## Serum amino acids in mice lacking muscle insulin and IGF-1 receptors or fed a high-fat diet, with or without colchicine

This study measured serum amino acids and related metabolites in three kinds of mice. Controls carried floxed receptor genes. MIGIRKO mice lack both the insulin receptor and the IGF-1 receptor in skeletal muscle and lose muscle mass. The third group was made obese on a high-fat diet. Each kind received either saline or colchicine; colchicine disrupts microtubules and blocks autophagosome–lysosome fusion, so it is used to inhibit autophagic protein breakdown.

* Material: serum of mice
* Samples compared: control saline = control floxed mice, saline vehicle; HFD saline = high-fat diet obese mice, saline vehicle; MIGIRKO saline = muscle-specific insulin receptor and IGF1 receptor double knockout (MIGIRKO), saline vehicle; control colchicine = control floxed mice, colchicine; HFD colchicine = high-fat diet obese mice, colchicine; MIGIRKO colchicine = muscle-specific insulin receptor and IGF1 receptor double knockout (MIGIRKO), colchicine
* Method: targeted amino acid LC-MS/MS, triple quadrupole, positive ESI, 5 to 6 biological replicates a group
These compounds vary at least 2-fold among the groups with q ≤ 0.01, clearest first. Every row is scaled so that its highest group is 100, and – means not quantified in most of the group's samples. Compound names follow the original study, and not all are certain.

| Molecule | control saline | HFD saline | MIGIRKO saline | control colchicine | HFD colchicine | MIGIRKO colchicine |
| --- | --- | --- | --- | --- | --- | --- |
| 2-Aminobutyric acid | 9 | 100 | 8 | 8 | 22 | 8 |
| Hydroxyproline | 94 | 71 | 87 | 100 | 49 | 87 |
| Ornithine | 86 | 100 | 85 | 70 | 45 | 77 |
| Tyrosine | 100 | 76 | 84 | 75 | 46 | 67 |
| Citrulline | 92 | 85 | 48 | 100 | 62 | 63 |

2-Aminobutyric acid stands out, about ten times higher in saline-treated high-fat-diet mice than in control or MIGIRKO mice, and much lower in high-fat-diet mice given colchicine. High-fat-diet mice on colchicine also have the lowest ornithine, tyrosine and hydroxyproline. Serum amino acids reflect whole-body metabolism rather than muscle alone, and colchicine acts on all tissues, so these changes cannot be assigned to muscle protein breakdown specifically.